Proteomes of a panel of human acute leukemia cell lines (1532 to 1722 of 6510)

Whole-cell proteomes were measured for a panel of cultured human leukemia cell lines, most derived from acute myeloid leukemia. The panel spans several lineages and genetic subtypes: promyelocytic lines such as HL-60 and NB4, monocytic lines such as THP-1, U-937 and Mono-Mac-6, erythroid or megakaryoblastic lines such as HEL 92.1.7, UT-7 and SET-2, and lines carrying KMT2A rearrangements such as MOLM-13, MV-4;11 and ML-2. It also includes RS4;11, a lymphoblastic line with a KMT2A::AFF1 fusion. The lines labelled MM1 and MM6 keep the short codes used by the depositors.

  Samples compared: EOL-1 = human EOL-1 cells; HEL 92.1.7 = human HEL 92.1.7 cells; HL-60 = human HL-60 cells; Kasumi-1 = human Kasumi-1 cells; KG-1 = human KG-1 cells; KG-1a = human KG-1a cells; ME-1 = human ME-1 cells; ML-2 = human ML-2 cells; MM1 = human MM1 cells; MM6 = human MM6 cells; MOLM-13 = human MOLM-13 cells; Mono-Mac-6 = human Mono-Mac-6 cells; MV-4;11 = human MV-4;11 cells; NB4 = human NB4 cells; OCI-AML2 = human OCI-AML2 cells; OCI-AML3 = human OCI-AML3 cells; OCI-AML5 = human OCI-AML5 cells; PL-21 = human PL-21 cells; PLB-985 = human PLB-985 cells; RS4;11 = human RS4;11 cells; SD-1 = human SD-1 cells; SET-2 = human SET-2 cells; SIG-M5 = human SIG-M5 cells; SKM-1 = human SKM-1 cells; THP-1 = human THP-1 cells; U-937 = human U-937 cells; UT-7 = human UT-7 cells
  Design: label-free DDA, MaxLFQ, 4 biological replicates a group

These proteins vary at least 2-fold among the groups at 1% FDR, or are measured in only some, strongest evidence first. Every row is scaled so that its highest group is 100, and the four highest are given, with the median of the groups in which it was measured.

gene	protein	levels
EIF2D	Eukaryotic translation initiation factor 2D	SD-1 (100), KG-1 (95), SIG-M5 (69), Kasumi-1 (58), median of 27 (43)
INPPL1	Phosphatidylinositol 3,4,5-trisphosphate 5-phosphatase 2	ME-1 (100), OCI-AML3 (89), THP-1 (87), Mono-Mac-6 (79), median of 27 (58)
CCDC51	Mitochondrial potassium channel	HL-60 (100), SD-1 (76), HEL 92.1.7 (72), KG-1 (72), median of 27 (51)
GSTP1	Glutathione S-transferase P	KG-1a (100), ME-1 (80), MM1 (71), MM6 (65), median of 27 (44)
ECE2	Endothelin-converting enzyme 2	MM6 (100), SKM-1 (72), OCI-AML2 (59), MM1 (53), median of 26 (35)
TRIM27	Zinc finger protein RFP	PLB-985 (100), HL-60 (84), UT-7 (66), KG-1 (47), median of 27 (33)
POLA1	DNA polymerase alpha catalytic subunit	U-937 (100), RS4;11 (71), PL-21 (70), OCI-AML2 (62), median of 27 (49)
EML4	Echinoderm microtubule-associated protein-like 4	SD-1 (100), UT-7 (79), SET-2 (72), KG-1 (66), median of 27 (36)
TUBA1A	Tubulin alpha-1A chain	Kasumi-1 (100), KG-1 (99), MM1 (90), OCI-AML5 (78), median of 26 (54)
LZTFL1	Leucine zipper transcription factor-like protein 1	NB4 (100), MV-4;11 (72), MOLM-13 (69), U-937 (68), median of 24 (46)
CALR	Calreticulin	HL-60 (100), Kasumi-1 (75), NB4 (71), ME-1 (66), median of 27 (43)
RAVER1	Ribonucleoprotein PTB-binding 1	NB4 (100), UT-7 (78), EOL-1 (42), HEL 92.1.7 (41), median of 27 (28)
RUNX2	Runt-related transcription factor 2	OCI-AML3 (100), MM6 (59), Mono-Mac-6 (58), MM1 (52), median of 22 (28)
RIOX1	Ribosomal oxygenase 1	ME-1 (100), OCI-AML5 (91), SD-1 (86), Kasumi-1 (85), median of 25 (53)
CLPP	ATP-dependent Clp protease proteolytic subunit, mitochondrial	HL-60 (100), MV-4;11 (89), OCI-AML5 (82), MOLM-13 (67), median of 27 (48)
TNIP1	TNFAIP3-interacting protein 1	UT-7 (100), SD-1 (86), ME-1 (83), OCI-AML5 (66), median of 27 (38)
PHKB	Phosphorylase b kinase regulatory subunit beta	MM1 (100), HL-60 (78), ML-2 (72), SKM-1 (62), median of 27 (43)
PNKP	Bifunctional polynucleotide phosphatase/kinase	SET-2 (100), MV-4;11 (93), KG-1a (72), HEL 92.1.7 (72), median of 27 (46)
SEC24A	Protein transport protein Sec24A	SD-1 (100), MM6 (71), Mono-Mac-6 (61), UT-7 (58), median of 27 (42)
ATP6AP2	Renin receptor	HL-60 (100), U-937 (89), Mono-Mac-6 (83), MM6 (80), median of 27 (40)
SSBP1	Single-stranded DNA-binding protein, mitochondrial	HL-60 (100), NB4 (77), RS4;11 (70), PLB-985 (67), median of 27 (39)
INPP5B	Type II inositol 1,4,5-trisphosphate 5-phosphatase	SET-2 (100), HEL 92.1.7 (70), KG-1 (63), KG-1a (55), median of 27 (34)
KIF2C	Kinesin-like protein KIF2C	HEL 92.1.7 (100), U-937 (67), UT-7 (63), THP-1 (49), median of 27 (34)
TCEA1	Transcription elongation factor A protein 1	KG-1 (100), RS4;11 (76), KG-1a (68), MOLM-13 (63), median of 27 (39)
PPCS	Phosphopantothenate--cysteine ligase	THP-1 (100), OCI-AML2 (61), SKM-1 (56), ME-1 (55), median of 27 (34)
IPO8	Importin-8	PL-21 (100), ML-2 (64), RS4;11 (57), HL-60 (46), median of 27 (35)
ATAD3A	ATPase family AAA domain-containing protein 3A	HL-60 (100), HEL 92.1.7 (56), PLB-985 (53), Kasumi-1 (53), median of 27 (33)
NEK9	Serine/threonine-protein kinase Nek9	ML-2 (100), MM1 (99), MV-4;11 (85), OCI-AML5 (76), median of 27 (48)
ZCCHC3	Zinc finger CCHC domain-containing protein 3	SET-2 (100), NB4 (79), ME-1 (79), SIG-M5 (68), median of 27 (56)
XRCC4	DNA repair protein XRCC4	KG-1a (100), SKM-1 (80), OCI-AML5 (67), KG-1 (67), median of 27 (54)
KIF15	Kinesin-like protein KIF15	THP-1 (100), U-937 (84), PL-21 (76), KG-1 (74), median of 27 (56)
NXN	Nucleoredoxin	UT-7 (100), OCI-AML3 (22), U-937 (17), MM6 (12), median of 9 (10)
MAX	Protein max	KG-1a (100), SET-2 (92), KG-1 (74), NB4 (69), median of 27 (42)
PTGES3	Prostaglandin E synthase 3	NB4 (100), ML-2 (88), HL-60 (87), THP-1 (79), median of 27 (65)
PGLS	6-phosphogluconolactonase	MV-4;11 (100), OCI-AML3 (87), MM1 (87), OCI-AML5 (84), median of 27 (46)
PDHA1	Pyruvate dehydrogenase E1 component subunit alpha, somatic form, mitochondrial	HL-60 (100), Kasumi-1 (55), ME-1 (54), PLB-985 (50), median of 27 (35)
TRIP12	E3 ubiquitin-protein ligase TRIP12	SET-2 (100), THP-1 (93), OCI-AML3 (88), MM6 (85), median of 27 (61)
FBXO7	F-box only protein 7	SET-2 (100), UT-7 (86), ML-2 (56), RS4;11 (49), median of 27 (36)
MRPS17	Small ribosomal subunit protein uS17m	HL-60 (100), OCI-AML5 (79), ME-1 (70), SD-1 (69), median of 27 (51)
TAOK3	Serine/threonine-protein kinase TAO3	ME-1 (100), Kasumi-1 (96), MM6 (59), MV-4;11 (56), median of 27 (36)
EPS15	Epidermal growth factor receptor substrate 15	UT-7 (100), ME-1 (98), HEL 92.1.7 (70), SET-2 (69), median of 27 (30)
DGAT1	Diacylglycerol O-acyltransferase 1	ME-1 (100), KG-1 (77), SKM-1 (68), HL-60 (64), median of 26 (36)
PIN4	Peptidyl-prolyl cis-trans isomerase NIMA-interacting 4	MM1 (100), PLB-985 (86), Mono-Mac-6 (85), MM6 (81), median of 27 (47)
TOR3A	Torsin-3A	KG-1a (100), SD-1 (92), Kasumi-1 (84), ML-2 (79), median of 27 (42)
RNASEH2C	Ribonuclease H2 subunit C	ML-2 (100), MM1 (89), THP-1 (86), OCI-AML5 (81), median of 27 (47)
CALU	Calumenin	NB4 (100), UT-7 (84), HL-60 (73), U-937 (72), median of 27 (46)
ABHD16A	Phosphatidylserine lipase ABHD16A	UT-7 (100), HEL 92.1.7 (97), SET-2 (96), MOLM-13 (87), median of 27 (46)
E9PSI1	Transmembrane 9 superfamily member	MM1 (100), SD-1 (84), OCI-AML5 (75), OCI-AML2 (73), median of 27 (47)
PPP1R14B	Protein phosphatase 1 regulatory subunit 14B	KG-1a (100), ME-1 (64), MM1 (63), Kasumi-1 (60), median of 27 (42)
MGME1	Mitochondrial genome maintenance exonuclease 1	HL-60 (100), RS4;11 (64), ME-1 (64), SIG-M5 (62), median of 27 (42)
PSPH	Phosphoserine phosphatase	NB4 (100), SET-2 (71), MOLM-13 (68), RS4;11 (65), median of 27 (34)
WASHC2A	WASH complex subunit 2A	OCI-AML3 (100), OCI-AML5 (93), MV-4;11 (88), ML-2 (84), median of 27 (65)
TMED4	Transmembrane emp24 domain-containing protein 4	ME-1 (100), HL-60 (96), NB4 (96), Kasumi-1 (91), median of 27 (50)
CASP3	Caspase-3	SET-2 (100), EOL-1 (91), SD-1 (77), UT-7 (67), median of 27 (40)
PDCD5	Programmed cell death protein 5	UT-7 (100), U-937 (71), SET-2 (66), MV-4;11 (61), median of 27 (43)
DPH5	Diphthine methyl ester synthase	RS4;11 (100), UT-7 (95), SD-1 (84), HL-60 (78), median of 27 (41)
SYPL1	Synaptophysin-like protein 1	ME-1 (100), Kasumi-1 (82), HL-60 (81), KG-1 (68), median of 26 (47)
LETM1	Mitochondrial proton/calcium exchanger protein	HL-60 (100), KG-1a (69), ME-1 (66), NB4 (65), median of 27 (47)
MX2	Interferon-induced GTP-binding protein Mx2	U-937 (100), MM1 (31), ML-2 (25), Mono-Mac-6 (24), median of 12 (11)
LPCAT3	Lysophospholipid acyltransferase 5	ME-1 (100), HL-60 (95), PL-21 (69), KG-1a (67), median of 27 (35)
RNF31	E3 ubiquitin-protein ligase RNF31	ME-1 (100), MM1 (68), MV-4;11 (61), EOL-1 (55), median of 27 (36)
CD300A	CMRF35-like molecule 8	MOLM-13 (100), SKM-1 (47), MV-4;11 (40), PL-21 (38), median of 19 (13)
SLC7A1	High affinity cationic amino acid transporter 1	HL-60 (100), SIG-M5 (70), PLB-985 (66), PL-21 (63), median of 27 (38)
RTN3	Reticulon-3	HL-60 (100), SET-2 (90), PLB-985 (89), SKM-1 (70), median of 27 (49)
PRKAR1B	cAMP-dependent protein kinase type I-beta regulatory subunit	UT-7 (100), SET-2 (65), U-937 (43), SD-1 (42), median of 19 (24)
GNA15	Guanine nucleotide-binding protein subunit alpha-15	KG-1a (100), OCI-AML5 (87), HL-60 (61), ME-1 (56), median of 25 (17)
NCALD	Neurocalcin-delta	MOLM-13 (100), MM1 (42), Mono-Mac-6 (23), MV-4;11 (18), median of 10 (17)
CDK5RAP3	CDK5 regulatory subunit-associated protein 3	MOLM-13 (100), RS4;11 (79), OCI-AML2 (65), SD-1 (63), median of 27 (46)
NUMA1	Nuclear mitotic apparatus protein 1	RS4;11 (100), KG-1a (91), ME-1 (81), HEL 92.1.7 (61), median of 27 (38)
PAK4	Serine/threonine-protein kinase PAK 4	UT-7 (100), SET-2 (69), THP-1 (41), KG-1a (38), median of 27 (16)
BZW2	eIF5-mimic protein 1	KG-1 (100), KG-1a (85), U-937 (75), ME-1 (74), median of 27 (54)
TTC9C	Tetratricopeptide repeat protein 9C	RS4;11 (100), SD-1 (92), KG-1a (71), MM6 (58), median of 27 (45)
ATAD2	ATPase family AAA domain-containing protein 2	SKM-1 (100), ML-2 (91), RS4;11 (91), MOLM-13 (81), median of 27 (47)
CCNY	Cyclin-Y	Kasumi-1 (100), UT-7 (60), ME-1 (50), SET-2 (41), median of 27 (26)
MON2	Protein MON2 homolog	ML-2 (100), RS4;11 (76), THP-1 (76), UT-7 (74), median of 27 (59)
INCENP	Inner centromere protein	RS4;11 (100), SKM-1 (95), PL-21 (79), HEL 92.1.7 (77), median of 27 (54)
RUNX3	Runt-related transcription factor 3	KG-1a (100), KG-1 (81), SD-1 (57), U-937 (39), median of 13 (20)
FIS1	Mitochondrial fission 1 protein	ME-1 (100), MM1 (69), OCI-AML3 (59), MV-4;11 (56), median of 27 (37)
HDAC7	Histone deacetylase 7	UT-7 (100), SET-2 (59), HEL 92.1.7 (13), ME-1 (9), median of 24 (4)
ACOT9	Acyl-coenzyme A thioesterase 9, mitochondrial	SET-2 (100), ME-1 (90), UT-7 (75), SD-1 (67), median of 26 (36)
PI4K2A	Phosphatidylinositol 4-kinase type 2-alpha	ML-2 (100), Mono-Mac-6 (97), SET-2 (92), MM6 (90), median of 26 (53)
UHRF2	E3 ubiquitin-protein ligase UHRF2	SET-2 (100), THP-1 (97), NB4 (97), KG-1a (90), median of 26 (42)
CYBC1	Cytochrome b-245 chaperone 1	MM1 (100), HL-60 (74), MM6 (73), Mono-Mac-6 (73), median of 26 (48)
GNS	N-acetylglucosamine-6-sulfatase	SET-2 (100), UT-7 (85), THP-1 (81), ML-2 (81), median of 27 (47)
ADO	2-aminoethanethiol dioxygenase	MM1 (100), NB4 (69), Mono-Mac-6 (67), OCI-AML3 (64), median of 26 (53)
NUB1	NEDD8 ultimate buster 1	RS4;11 (100), NB4 (86), SD-1 (82), THP-1 (68), median of 25 (51)
TM7SF3	Transmembrane 7 superfamily member 3	HL-60 (100), PL-21 (83), OCI-AML5 (68), NB4 (53), median of 22 (22)
MAP4K4	Mitogen-activated protein kinase kinase kinase kinase 4	HEL 92.1.7 (100), SD-1 (90), SET-2 (86), KG-1a (77), median of 27 (46)
ASPSCR1	Tether containing UBX domain for GLUT4	Mono-Mac-6 (100), MM6 (85), Kasumi-1 (75), SKM-1 (71), median of 27 (52)
CST3	Cystatin-C	ML-2 (100), MM1 (66), MM6 (58), OCI-AML3 (53), median of 17 (32)
ARF5	ADP-ribosylation factor 5	NB4 (100), OCI-AML3 (82), RS4;11 (69), HL-60 (67), median of 27 (49)
ATP11B	Phospholipid-transporting ATPase IF	HL-60 (100), MM1 (84), SKM-1 (50), THP-1 (41), median of 25 (29)
XPOT	Exportin-T	ML-2 (100), ME-1 (73), HL-60 (68), MM1 (63), median of 27 (48)
GFM2	Ribosome-releasing factor 2, mitochondrial	PLB-985 (100), HL-60 (92), SIG-M5 (83), THP-1 (74), median of 27 (42)
IFITM3	Interferon-induced transmembrane protein 3	SET-2 (100), Kasumi-1 (57), UT-7 (33), KG-1 (31), median of 10 (22)
CEBPE	CCAAT/enhancer-binding protein epsilon	PLB-985 (100), OCI-AML2 (70), NB4 (63), HL-60 (60), median of 13 (38)
C9orf78	Splicing factor C9orf78	U-937 (100), UT-7 (90), KG-1a (69), PLB-985 (69), median of 27 (51)
HINT1	Adenosine 5'-monophosphoramidase HINT1	ME-1 (100), Kasumi-1 (89), PLB-985 (75), RS4;11 (74), median of 27 (41)
UQCC1	Ubiquinol-cytochrome c reductase complex assembly factor 1	HL-60 (100), HEL 92.1.7 (89), ME-1 (73), EOL-1 (60), median of 27 (43)
CAB39	Calcium-binding protein 39	SD-1 (100), SET-2 (90), UT-7 (66), MV-4;11 (64), median of 27 (52)
RGS14	Regulator of G-protein signaling 14	KG-1 (100), SKM-1 (94), PLB-985 (93), OCI-AML2 (68), median of 26 (33)
NDUFAF4	NADH dehydrogenase [ubiquinone] 1 alpha subcomplex assembly factor 4	HL-60 (100), Mono-Mac-6 (52), HEL 92.1.7 (51), MM6 (48), median of 27 (34)
PPP1R12A	Protein phosphatase 1 regulatory subunit 12A	SET-2 (100), UT-7 (67), HEL 92.1.7 (64), SD-1 (62), median of 27 (39)
MRPL42	Large ribosomal subunit protein mL42	HL-60 (100), PLB-985 (49), ME-1 (48), SD-1 (45), median of 27 (30)
C2CD5	C2 domain-containing protein 5	PL-21 (100), NB4 (66), MOLM-13 (66), ML-2 (60), median of 26 (36)
ANXA7	Annexin A7	HL-60 (100), ME-1 (90), Kasumi-1 (78), MM1 (76), median of 27 (48)
SLBP	Histone RNA hairpin-binding protein	SKM-1 (100), NB4 (74), U-937 (73), EOL-1 (67), median of 27 (47)
LDB1	LIM domain-binding protein 1	SET-2 (100), UT-7 (70), KG-1 (47), HEL 92.1.7 (39), median of 25 (17)
BAG1	BAG family molecular chaperone regulator 1	NB4 (100), PLB-985 (51), MV-4;11 (42), EOL-1 (41), median of 27 (30)
C11orf68	UPF0696 protein C11orf68	KG-1a (100), ME-1 (72), SKM-1 (64), KG-1 (61), median of 27 (35)
DNM2	Dynamin-2	UT-7 (100), MV-4;11 (44), SET-2 (43), MOLM-13 (43), median of 27 (30)
CYB5B	Cytochrome b5 type B	HL-60 (100), ML-2 (79), NB4 (75), Kasumi-1 (55), median of 27 (37)
MAP7D1	MAP7 domain-containing protein 1	SET-2 (100), Mono-Mac-6 (69), MM6 (65), OCI-AML3 (55), median of 27 (40)
LMCD1	LIM and cysteine-rich domains protein 1	SET-2 (100), HEL 92.1.7 (41), UT-7 (26), KG-1a (18), median of 7 (18)
MRPL41	Large ribosomal subunit protein mL41	SIG-M5 (100), HL-60 (95), SD-1 (93), MM6 (87), median of 26 (48)
TK1	Thymidine kinase	THP-1 (100), ML-2 (79), UT-7 (78), KG-1 (75), median of 27 (30)
DIS3L2	DIS3-like exonuclease 2	OCI-AML2 (100), HEL 92.1.7 (90), ML-2 (87), SIG-M5 (83), median of 27 (66)
EHD1	EH domain-containing protein 1	SD-1 (100), SKM-1 (68), HEL 92.1.7 (66), SET-2 (58), median of 27 (29)
VPS11	Vacuolar protein sorting-associated protein 11 homolog	ME-1 (100), MM1 (85), PL-21 (81), HEL 92.1.7 (70), median of 27 (60)
ZC3H8	Zinc finger CCCH domain-containing protein 8	RS4;11 (100), Kasumi-1 (59), HEL 92.1.7 (54), U-937 (51), median of 23 (26)
GHITM	Growth hormone-inducible transmembrane protein	MM1 (100), NB4 (83), HL-60 (77), Kasumi-1 (67), median of 27 (43)
MELTF	Melanotransferrin	MM1 (100), HL-60 (54), SD-1 (45), MM6 (36), median of 14 (26)
BCL2L13	Bcl-2-like protein 13	MM1 (100), MOLM-13 (75), OCI-AML3 (71), OCI-AML2 (60), median of 27 (35)
FAS	Tumor necrosis factor receptor superfamily member 6	SD-1 (100), SIG-M5 (12), OCI-AML3 (12), SKM-1 (10), median of 14 (9)
MIS18A	Protein Mis18-alpha	U-937 (100), UT-7 (89), KG-1 (55), HL-60 (54), median of 27 (26)
TMED5	Transmembrane emp24 domain-containing protein 5	HL-60 (100), ME-1 (86), Kasumi-1 (56), SD-1 (54), median of 27 (34)
UFM1	Ubiquitin-fold modifier 1	SD-1 (100), PL-21 (92), PLB-985 (82), MOLM-13 (68), median of 27 (54)
GTF2I	General transcription factor II-I	RS4;11 (100), KG-1 (79), NB4 (77), EOL-1 (54), median of 27 (46)
RPS27L	Ribosomal protein eS27-like	EOL-1 (100), MM1 (93), SD-1 (93), OCI-AML2 (88), median of 27 (34)
WIPF1	WAS/WASL-interacting protein family member 1	U-937 (100), OCI-AML5 (54), PLB-985 (50), RS4;11 (43), median of 27 (36)
FASTKD2	FAST kinase domain-containing protein 2, mitochondrial	HL-60 (100), SET-2 (78), SD-1 (57), KG-1 (53), median of 27 (39)
CAVIN1	Caveolae-associated protein 1	HEL 92.1.7 (100), SET-2 (47), ME-1 (40), UT-7 (20), median of 15 (10)
NSFL1C	NSFL1 cofactor p47	U-937 (100), UT-7 (84), NB4 (79), PL-21 (71), median of 27 (46)
NADK2	NAD kinase 2, mitochondrial	HL-60 (100), PLB-985 (77), OCI-AML3 (67), ME-1 (57), median of 27 (43)
ECH1	Delta(3,5)-Delta(2,4)-dienoyl-CoA isomerase, mitochondrial	MM1 (100), THP-1 (77), MOLM-13 (67), MV-4;11 (61), median of 27 (39)
ALG2	Alpha-1,3/1,6-mannosyltransferase ALG2	HL-60 (100), PLB-985 (57), MM6 (53), Mono-Mac-6 (52), median of 26 (34)
ABHD11	sn-1-specific diacylglycerol lipase ABHD11	MV-4;11 (100), OCI-AML3 (78), KG-1 (72), RS4;11 (61), median of 27 (42)
PTMS	Parathymosin	Kasumi-1 (100), SET-2 (84), HEL 92.1.7 (83), THP-1 (65), median of 19 (40)
NDUFS4	NADH dehydrogenase [ubiquinone] iron-sulfur protein 4, mitochondrial	HL-60 (100), OCI-AML3 (83), MV-4;11 (79), MOLM-13 (77), median of 27 (44)
SHCBP1	SHC SH2 domain-binding protein 1	SKM-1 (100), HEL 92.1.7 (88), THP-1 (81), ML-2 (72), median of 25 (39)
RPE	Ribulose-phosphate 3-epimerase	MM1 (100), Mono-Mac-6 (92), OCI-AML2 (79), THP-1 (78), median of 27 (50)
HMCES	Abasic site processing protein HMCES	RS4;11 (100), HEL 92.1.7 (65), SD-1 (58), Kasumi-1 (58), median of 26 (38)
FRYL	Protein furry homolog-like	EOL-1 (100), Kasumi-1 (77), SET-2 (72), THP-1 (70), median of 27 (55)
HARS2	Histidine--tRNA ligase, mitochondrial	HL-60 (100), PLB-985 (85), ME-1 (80), SKM-1 (78), median of 27 (45)
UBE2S	Ubiquitin-conjugating enzyme E2 S	U-937 (100), UT-7 (93), PLB-985 (71), SD-1 (69), median of 27 (53)
ANKRD28	Serine/threonine-protein phosphatase 6 regulatory ankyrin repeat subunit A	KG-1 (100), U-937 (99), EOL-1 (84), KG-1a (81), median of 27 (61)
IL1RAP	Interleukin-1 receptor accessory protein	MV-4;11 (100), EOL-1 (35), MM6 (35), HL-60 (33), median of 25 (13)
MGLL	Monoglyceride lipase	U-937 (100), Mono-Mac-6 (88), MM1 (72), PL-21 (64), median of 13 (26)
HSPH1	Heat shock protein 105 kDa	RS4;11 (100), PL-21 (83), SIG-M5 (76), SKM-1 (65), median of 27 (45)
IRF5	Interferon regulatory factor 5	Mono-Mac-6 (100), SD-1 (100), ME-1 (92), MM1 (91), median of 22 (51)
CNOT6L	CCR4-NOT transcription complex subunit 6-like	MOLM-13 (100), EOL-1 (54), KG-1a (44), ME-1 (44), median of 27 (35)
AFG3L2	Mitochondrial inner membrane m-AAA protease component AFG3L2	HL-60 (100), MM1 (53), ME-1 (52), Kasumi-1 (48), median of 27 (31)
UBE2E2	Ubiquitin-conjugating enzyme E2 E2	SKM-1 (100), HEL 92.1.7 (58), THP-1 (58), OCI-AML5 (56), median of 27 (36)
SAMD9	Sterile alpha motif domain-containing protein 9	KG-1 (100), RS4;11 (97), ML-2 (90), MV-4;11 (86), median of 27 (60)
FAM3C	Protein FAM3C	SD-1 (100), NB4 (56), SKM-1 (52), HL-60 (46), median of 27 (35)
STRBP	Spermatid perinuclear RNA-binding protein	RS4;11 (100), SD-1 (73), SKM-1 (69), MM1 (49), median of 27 (37)
LEMD2	LEM domain-containing protein 2	HL-60 (100), THP-1 (83), EOL-1 (65), KG-1 (62), median of 27 (44)
SPRYD4	SPRY domain-containing protein 4	SIG-M5 (100), HL-60 (91), MV-4;11 (72), HEL 92.1.7 (67), median of 24 (38)
ATP1A3	Sodium/potassium-transporting ATPase subunit alpha-3	RS4;11 (100), KG-1a (54), ME-1 (47), SET-2 (12), median of 14 (4)
NDUFV2	NADH dehydrogenase [ubiquinone] flavoprotein 2, mitochondrial	HL-60 (100), MOLM-13 (82), SIG-M5 (74), MV-4;11 (72), median of 27 (46)
SACM1L	Phosphatidylinositol-3-phosphatase SAC1	HL-60 (100), ME-1 (65), ML-2 (63), THP-1 (58), median of 27 (40)
HLA-E	HLA class I histocompatibility antigen, alpha chain E	MM1 (100), ME-1 (80), SD-1 (67), KG-1 (61), median of 27 (33)
BACC1	BPTF-associated chromatin complex component 1	SD-1 (100), EOL-1 (92), MOLM-13 (75), OCI-AML5 (67), median of 27 (43)
UBE2J1	Ubiquitin-conjugating enzyme E2 J1	PL-21 (100), OCI-AML2 (86), MOLM-13 (77), SD-1 (69), median of 27 (48)
TNFAIP2	Tumor necrosis factor alpha-induced protein 2	MM1 (100), ML-2 (67), SKM-1 (59), THP-1 (57), median of 25 (31)
PRKAR2B	cAMP-dependent protein kinase type II-beta regulatory subunit	UT-7 (100), OCI-AML3 (61), HEL 92.1.7 (56), SET-2 (44), median of 18 (19)
GCAT	2-amino-3-ketobutyrate coenzyme A ligase, mitochondrial	ME-1 (100), Kasumi-1 (77), PL-21 (75), SKM-1 (51), median of 21 (29)
CENPC	Centromere protein C	EOL-1 (100), SET-2 (75), KG-1a (75), ME-1 (72), median of 27 (54)
PGGT1B	Geranylgeranyl transferase type-1 subunit beta	SKM-1 (100), RS4;11 (90), MM1 (88), OCI-AML3 (84), median of 27 (67)
LMAN2L	VIP36-like protein	HL-60 (100), MM6 (65), THP-1 (64), UT-7 (50), median of 26 (28)
WARS2	Tryptophan--tRNA ligase, mitochondrial	HL-60 (100), THP-1 (51), PLB-985 (46), UT-7 (42), median of 27 (32)
PRKCA	Protein kinase C alpha type	Mono-Mac-6 (100), ML-2 (84), HL-60 (82), Kasumi-1 (82), median of 20 (40)
AGPAT3	1-acyl-sn-glycerol-3-phosphate acyltransferase gamma	SET-2 (100), HL-60 (91), UT-7 (85), ME-1 (76), median of 26 (37)
NDUFA2	NADH dehydrogenase [ubiquinone] 1 alpha subcomplex subunit 2	HL-60 (100), OCI-AML5 (80), OCI-AML3 (77), MV-4;11 (73), median of 27 (47)
ACAT2	Acetyl-CoA acetyltransferase, cytosolic	MOLM-13 (100), RS4;11 (83), HEL 92.1.7 (82), SET-2 (81), median of 27 (48)
NDUFB7	NADH dehydrogenase [ubiquinone] 1 beta subcomplex subunit 7	HL-60 (100), OCI-AML3 (96), EOL-1 (80), MOLM-13 (79), median of 27 (51)
ATP2A2	Sarcoplasmic/endoplasmic reticulum calcium ATPase 2	HL-60 (100), NB4 (79), ML-2 (74), SET-2 (54), median of 27 (38)
OSBPL11	Oxysterol-binding protein-related protein 11	RS4;11 (100), SD-1 (84), HEL 92.1.7 (72), KG-1 (68), median of 24 (35)
TACC1	Transforming acidic coiled-coil-containing protein 1	U-937 (100), SD-1 (98), UT-7 (97), Mono-Mac-6 (88), median of 27 (71)
RALGAPB	Ral GTPase-activating protein subunit beta	ME-1 (100), OCI-AML3 (51), SKM-1 (51), ML-2 (42), median of 27 (28)
ZNF622	Cytoplasmic 60S subunit biogenesis factor ZNF622	SIG-M5 (100), OCI-AML3 (84), PL-21 (79), PLB-985 (71), median of 27 (44)
POLG2	DNA polymerase subunit gamma-2	HL-60 (100), ME-1 (90), Kasumi-1 (78), OCI-AML3 (48), median of 27 (32)
KIF4A	Chromosome-associated kinesin KIF4A	U-937 (100), NB4 (65), UT-7 (61), SKM-1 (59), median of 27 (44)
LILRB4	Leukocyte immunoglobulin-like receptor subfamily B member 4	OCI-AML3 (100), OCI-AML5 (98), MV-4;11 (80), THP-1 (68), median of 13 (55)
GRWD1	Glutamate-rich WD repeat-containing protein 1	NB4 (100), SET-2 (84), KG-1a (63), KG-1 (56), median of 27 (42)
POGLUT3	Protein O-glucosyltransferase 3	ML-2 (100), SET-2 (71), MM1 (69), MM6 (52), median of 25 (33)
ZNHIT6	Box C/D snoRNA protein 1	HEL 92.1.7 (100), UT-7 (87), RS4;11 (80), HL-60 (78), median of 27 (45)
PRC1	Protein regulator of cytokinesis 1	ML-2 (100), U-937 (49), UT-7 (49), HEL 92.1.7 (48), median of 27 (30)
ECI1	Enoyl-CoA delta isomerase 1, mitochondrial	HL-60 (100), RS4;11 (74), ML-2 (65), ME-1 (57), median of 27 (40)
NOMO2/NOMO3	BOS complex subunit NOMO2	HL-60 (100), ME-1 (47), U-937 (47), MM6 (44), median of 27 (33)
RPS6KA3	Ribosomal protein S6 kinase alpha-3	SET-2 (100), OCI-AML3 (96), SKM-1 (91), KG-1 (86), median of 27 (66)